**Lipophilic serum metabolites in Crohn disease, ulcerative colitis and non-IBD controls (human, positive-ion LC-MS)**

Adults with Crohn disease, adults with ulcerative colitis, and people without inflammatory bowel disease undergoing colonoscopy gave serum, with diagnoses set on clinical and histologic criteria. The extract was analysed by untargeted reversed-phase liquid chromatography–mass spectrometry in positive ion mode, using conditions suited to less polar molecules such as lipids, acylcarnitines and bile acids. Acylcarnitines carry fatty acids into mitochondria for oxidation, and their serum levels reflect fatty-acid metabolism and nutritional state.

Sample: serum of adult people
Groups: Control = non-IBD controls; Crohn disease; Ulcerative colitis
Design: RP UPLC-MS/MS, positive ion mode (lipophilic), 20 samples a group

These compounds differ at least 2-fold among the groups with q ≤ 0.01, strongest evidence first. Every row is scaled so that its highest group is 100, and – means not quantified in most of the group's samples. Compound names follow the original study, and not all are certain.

CAR 14:1: Control = 100, Crohn disease = 25, Ulcerative colitis = 69; Cholic acid: Control = 14, Crohn disease = 100, Ulcerative colitis = 16; CAR 16:1: Control = 100, Crohn disease = 32, Ulcerative colitis = 80; CAR 6:0: Control = 100, Crohn disease = 37, Ulcerative colitis = 72; CAR 12:0: Control = 100, Crohn disease = 36, Ulcerative colitis = 72; CAR 8:0: Control = 100, Crohn disease = 35, Ulcerative colitis = 53; PE P-16:0/18:2: Control = 39, Crohn disease = 100, Ulcerative colitis = 51; CAR 10:1: Control = 100, Crohn disease = 41, Ulcerative colitis = 59; CAR 10:0: Control = 100, Crohn disease = 37, Ulcerative colitis = 56; Spermidine: Control = 72, Crohn disease = 39, Ulcerative colitis = 100.

Medium- and long-chain acylcarnitines, from C6 to C16:1, are consistently highest in controls and lowest in Crohn disease, with ulcerative colitis intermediate. Cholic acid, a primary bile acid, stands out as several-fold higher in Crohn disease than in either other group; the ileum is where bile acids are normally reabsorbed and is often affected in Crohn disease. Medication use and diet differed between participants and may contribute to these differences.